Protein levels in human A549-ACE2 lung cells pretreated with DZNep or vehicle and infected with SARS-CoV, SARS-CoV-2 or mock

A549 lung adenocarcinoma cells engineered to express ACE2, the SARS-CoV-2 entry receptor, were pretreated for 6 h with 3-deazaneplanocin A (DZNep) or a PBS vehicle. They were then mock-infected or infected with SARS-CoV or SARS-CoV-2 and harvested 24 h after infection. DZNep inhibits S-adenosylhomocysteine hydrolase, so S-adenosylhomocysteine builds up and broadly blocks cellular SAM-dependent methyltransferases. These include the host cap 2'-O-ribose methyltransferase, which can stand in for the viral NSP16 enzyme.

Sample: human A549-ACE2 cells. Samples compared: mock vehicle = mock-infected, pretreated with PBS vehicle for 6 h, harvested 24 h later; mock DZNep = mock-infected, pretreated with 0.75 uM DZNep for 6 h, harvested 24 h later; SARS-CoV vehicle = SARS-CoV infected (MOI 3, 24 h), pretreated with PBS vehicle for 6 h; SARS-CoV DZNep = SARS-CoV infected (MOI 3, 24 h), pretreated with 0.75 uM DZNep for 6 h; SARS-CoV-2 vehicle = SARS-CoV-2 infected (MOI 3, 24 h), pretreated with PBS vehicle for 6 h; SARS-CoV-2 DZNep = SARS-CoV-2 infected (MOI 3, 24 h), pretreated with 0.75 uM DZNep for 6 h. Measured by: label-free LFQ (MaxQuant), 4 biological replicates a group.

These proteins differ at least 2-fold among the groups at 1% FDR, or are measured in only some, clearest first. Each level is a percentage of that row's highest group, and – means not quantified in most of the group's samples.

* S, Spike glycoprotein from Severe acute respiratory syndrome coronavirus 2 [mock vehicle = –, mock DZNep = –, SARS-CoV vehicle = <1, SARS-CoV DZNep = <1, SARS-CoV-2 vehicle = 100, SARS-CoV-2 DZNep = 28]
* 9b, ORF9b protein from Severe acute respiratory syndrome coronavirus 2 [mock vehicle = –, mock DZNep = –, SARS-CoV vehicle = 2, SARS-CoV DZNep = 3, SARS-CoV-2 vehicle = 100, SARS-CoV-2 DZNep = 17]
* N, Nucleoprotein from Severe acute respiratory syndrome coronavirus 2 [mock vehicle = –, mock DZNep = –, SARS-CoV vehicle = 1, SARS-CoV DZNep = 1, SARS-CoV-2 vehicle = 100, SARS-CoV-2 DZNep = 26]
* DERPC, Decreased expression in renal and prostate cancer protein [mock vehicle = 17, mock DZNep = 93, SARS-CoV vehicle = 15, SARS-CoV DZNep = 100, SARS-CoV-2 vehicle = 22, SARS-CoV-2 DZNep = 91]
* rep, Replicase polyprotein 1ab from Severe acute respiratory syndrome coronavirus 2 [mock vehicle = –, mock DZNep = –, SARS-CoV vehicle = 6, SARS-CoV DZNep = –, SARS-CoV-2 vehicle = 100, SARS-CoV-2 DZNep = 34]
* CREG1, Protein CREG1 [mock vehicle = 30, mock DZNep = 53, SARS-CoV vehicle = 48, SARS-CoV DZNep = 77, SARS-CoV-2 vehicle = 69, SARS-CoV-2 DZNep = 100]
* TXN2, Thioredoxin, mitochondrial [mock vehicle = 43, mock DZNep = 75, SARS-CoV vehicle = 54, SARS-CoV DZNep = 82, SARS-CoV-2 vehicle = 59, SARS-CoV-2 DZNep = 100]
* PCDH9, Protocadherin-9 [mock vehicle = 55, mock DZNep = 100, SARS-CoV vehicle = 50, SARS-CoV DZNep = 87, SARS-CoV-2 vehicle = 48, SARS-CoV-2 DZNep = 84]
* MDFIC, MyoD family inhibitor domain-containing protein [mock vehicle = –, mock DZNep = 69, SARS-CoV vehicle = 100, SARS-CoV DZNep = 31, SARS-CoV-2 vehicle = –, SARS-CoV-2 DZNep = 32]
* SOD2, Superoxide dismutase [Mn], mitochondrial [mock vehicle = 37, mock DZNep = 49, SARS-CoV vehicle = 84, SARS-CoV DZNep = 100, SARS-CoV-2 vehicle = 64, SARS-CoV-2 DZNep = 72]
* APOL2, Apolipoprotein L2 [mock vehicle = 43, mock DZNep = 65, SARS-CoV vehicle = 66, SARS-CoV DZNep = 100, SARS-CoV-2 vehicle = 47, SARS-CoV-2 DZNep = 81]
* RAB33B, Ras-related protein Rab-33B [mock vehicle = 34, mock DZNep = 48, SARS-CoV vehicle = 49, SARS-CoV DZNep = 100, SARS-CoV-2 vehicle = 53, SARS-CoV-2 DZNep = 77]
* GPR108, Protein GPR108 [mock vehicle = 100, mock DZNep = 52, SARS-CoV vehicle = 72, SARS-CoV DZNep = 34, SARS-CoV-2 vehicle = 45, SARS-CoV-2 DZNep = 57]
* CCDC61, Centrosomal protein CCDC61 [mock vehicle = 45, mock DZNep = 100, SARS-CoV vehicle = 43, SARS-CoV DZNep = 90, SARS-CoV-2 vehicle = 54, SARS-CoV-2 DZNep = 64]
* FKBP11, Peptidyl-prolyl cis-trans isomerase FKBP11 [mock vehicle = 44, mock DZNep = 72, SARS-CoV vehicle = 56, SARS-CoV DZNep = 77, SARS-CoV-2 vehicle = 61, SARS-CoV-2 DZNep = 100]
* HTRA1, Serine protease HTRA1 [mock vehicle = 56, mock DZNep = 43, SARS-CoV vehicle = 72, SARS-CoV DZNep = 54, SARS-CoV-2 vehicle = 100, SARS-CoV-2 DZNep = 92]
* LHFPL2, LHFPL tetraspan subfamily member 2 protein [mock vehicle = 100, mock DZNep = 48, SARS-CoV vehicle = 100, SARS-CoV DZNep = –, SARS-CoV-2 vehicle = 62, SARS-CoV-2 DZNep = 31]
* TUT1, Speckle targeted PIP5K1A-regulated poly(A) polymerase [mock vehicle = 39, mock DZNep = 86, SARS-CoV vehicle = –, SARS-CoV DZNep = 85, SARS-CoV-2 vehicle = –, SARS-CoV-2 DZNep = 100]
* MAN1A2, Mannosyl-oligosaccharide 1,2-alpha-mannosidase IB [mock vehicle = 100, mock DZNep = 51, SARS-CoV vehicle = 72, SARS-CoV DZNep = 46, SARS-CoV-2 vehicle = 81, SARS-CoV-2 DZNep = 36]
* TFPI2, Tissue factor pathway inhibitor 2 [mock vehicle = 47, mock DZNep = 69, SARS-CoV vehicle = 76, SARS-CoV DZNep = 90, SARS-CoV-2 vehicle = 93, SARS-CoV-2 DZNep = 100]
* LSM12, Protein LSM12 [mock vehicle = 48, mock DZNep = 72, SARS-CoV vehicle = 63, SARS-CoV DZNep = 77, SARS-CoV-2 vehicle = 60, SARS-CoV-2 DZNep = 100]
* ACTR1B, Beta-centractin [mock vehicle = 49, mock DZNep = 65, SARS-CoV vehicle = 43, SARS-CoV DZNep = 76, SARS-CoV-2 vehicle = 50, SARS-CoV-2 DZNep = 100]
* OAS1, 2'-5'-oligoadenylate synthase 1 [mock vehicle = 46, mock DZNep = 41, SARS-CoV vehicle = 31, SARS-CoV DZNep = 56, SARS-CoV-2 vehicle = 42, SARS-CoV-2 DZNep = 100]
* ANGPTL4, Angiopoietin-related protein 4 [mock vehicle = 42, mock DZNep = 67, SARS-CoV vehicle = 100, SARS-CoV DZNep = 86, SARS-CoV-2 vehicle = 59, SARS-CoV-2 DZNep = 41]
* OSMR, Oncostatin-M-specific receptor subunit beta [mock vehicle = 57, mock DZNep = 44, SARS-CoV vehicle = 100, SARS-CoV DZNep = 73, SARS-CoV-2 vehicle = 74, SARS-CoV-2 DZNep = 57]
* HDAC7, Histone deacetylase 7 [mock vehicle = 59, mock DZNep = 49, SARS-CoV vehicle = 64, SARS-CoV DZNep = 74, SARS-CoV-2 vehicle = 67, SARS-CoV-2 DZNep = 100]
* DMD, Dystrophin [mock vehicle = 50, mock DZNep = 100, SARS-CoV vehicle = 59, SARS-CoV DZNep = 97, SARS-CoV-2 vehicle = 63, SARS-CoV-2 DZNep = 78]
* TLE3, Transducin-like enhancer protein 3 [mock vehicle = 100, mock DZNep = 70, SARS-CoV vehicle = 43, SARS-CoV DZNep = –, SARS-CoV-2 vehicle = 64, SARS-CoV-2 DZNep = 71]
* SAMD11, Sterile alpha motif domain-containing protein 11 [mock vehicle = 40, mock DZNep = 48, SARS-CoV vehicle = 36, SARS-CoV DZNep = 62, SARS-CoV-2 vehicle = 44, SARS-CoV-2 DZNep = 100]
* ARL4C, ADP-ribosylation factor-like protein 4C [mock vehicle = 89, mock DZNep = 55, SARS-CoV vehicle = 100, SARS-CoV DZNep = 49, SARS-CoV-2 vehicle = 74, SARS-CoV-2 DZNep = 45]
* SGMS2, Phosphatidylcholine:ceramide cholinephosphotransferase 2 [mock vehicle = 100, mock DZNep = 76, SARS-CoV vehicle = 91, SARS-CoV DZNep = 51, SARS-CoV-2 vehicle = 80, SARS-CoV-2 DZNep = 45]
* ITM2C, Integral membrane protein 2C [mock vehicle = 100, mock DZNep = 83, SARS-CoV vehicle = 75, SARS-CoV DZNep = 69, SARS-CoV-2 vehicle = 48, SARS-CoV-2 DZNep = 64]
* GABARAPL1, Gamma-aminobutyric acid receptor-associated protein-like 1 [mock vehicle = 100, mock DZNep = 51, SARS-CoV vehicle = 77, SARS-CoV DZNep = 49, SARS-CoV-2 vehicle = 40, SARS-CoV-2 DZNep = 46]
* SNRPF, Small nuclear ribonucleoprotein F [mock vehicle = 100, mock DZNep = 77, SARS-CoV vehicle = 82, SARS-CoV DZNep = 56, SARS-CoV-2 vehicle = 71, SARS-CoV-2 DZNep = 50]
* CLK1, Dual specificity protein kinase CLK1 [mock vehicle = 52, mock DZNep = 100, SARS-CoV vehicle = 64, SARS-CoV DZNep = 90, SARS-CoV-2 vehicle = 42, SARS-CoV-2 DZNep = 80]
* PTGS2, Prostaglandin G/H synthase 2 [mock vehicle = 65, mock DZNep = 54, SARS-CoV vehicle = 100, SARS-CoV DZNep = 92, SARS-CoV-2 vehicle = 54, SARS-CoV-2 DZNep = 49]
* PCBD2, Pterin-4-alpha-carbinolamine dehydratase 2 [mock vehicle = 39, mock DZNep = 61, SARS-CoV vehicle = 50, SARS-CoV DZNep = 65, SARS-CoV-2 vehicle = 66, SARS-CoV-2 DZNep = 100]
* TVP23B/TVP23C, Golgi apparatus membrane protein TVP23 homolog B [mock vehicle = 100, mock DZNep = 62, SARS-CoV vehicle = 83, SARS-CoV DZNep = 62, SARS-CoV-2 vehicle = 66, SARS-CoV-2 DZNep = 44]
* CDA, Cytidine deaminase [mock vehicle = 83, mock DZNep = 47, SARS-CoV vehicle = 86, SARS-CoV DZNep = 62, SARS-CoV-2 vehicle = 100, SARS-CoV-2 DZNep = 89]
* NDUFA11, NADH dehydrogenase [ubiquinone] 1 alpha subcomplex subunit 11 [mock vehicle = 93, mock DZNep = 80, SARS-CoV vehicle = 100, SARS-CoV DZNep = 79, SARS-CoV-2 vehicle = 86, SARS-CoV-2 DZNep = 48]
* VMA12, Vacuolar ATPase assembly protein VMA12 [mock vehicle = 91, mock DZNep = 58, SARS-CoV vehicle = 100, SARS-CoV DZNep = 76, SARS-CoV-2 vehicle = 84, SARS-CoV-2 DZNep = 49]
* ASMTL, Probable bifunctional dTTP/UTP pyrophosphatase/methyltransferase protein [mock vehicle = 48, mock DZNep = 72, SARS-CoV vehicle = 49, SARS-CoV DZNep = 96, SARS-CoV-2 vehicle = 74, SARS-CoV-2 DZNep = 100]
* PTMA, Prothymosin alpha [mock vehicle = 100, mock DZNep = 61, SARS-CoV vehicle = 68, SARS-CoV DZNep = 44, SARS-CoV-2 vehicle = 79, SARS-CoV-2 DZNep = 94]
* UBE2L6, Ubiquitin/ISG15-conjugating enzyme E2 L6 [mock vehicle = 46, mock DZNep = 53, SARS-CoV vehicle = 74, SARS-CoV DZNep = 80, SARS-CoV-2 vehicle = 100, SARS-CoV-2 DZNep = 82]
* MALSU1, Mitochondrial assembly of ribosomal large subunit protein 1 [mock vehicle = 59, mock DZNep = 59, SARS-CoV vehicle = 49, SARS-CoV DZNep = 76, SARS-CoV-2 vehicle = 63, SARS-CoV-2 DZNep = 100]
* 7a, ORF7a protein from Severe acute respiratory syndrome coronavirus 2 [mock vehicle = –, mock DZNep = –, SARS-CoV vehicle = –, SARS-CoV DZNep = –, SARS-CoV-2 vehicle = 100, SARS-CoV-2 DZNep = 49]

SARS-CoV-2 spike, nucleoprotein, ORF9b and replicase are far lower in DZNep-treated than in vehicle-treated SARS-CoV-2-infected cells, in line with the drug's antiviral effect on this virus. Few host proteins vary across the six conditions. The interferon-induced 2'-5'-oligoadenylate synthase OAS1 is highest in DZNep-treated SARS-CoV-2-infected cells.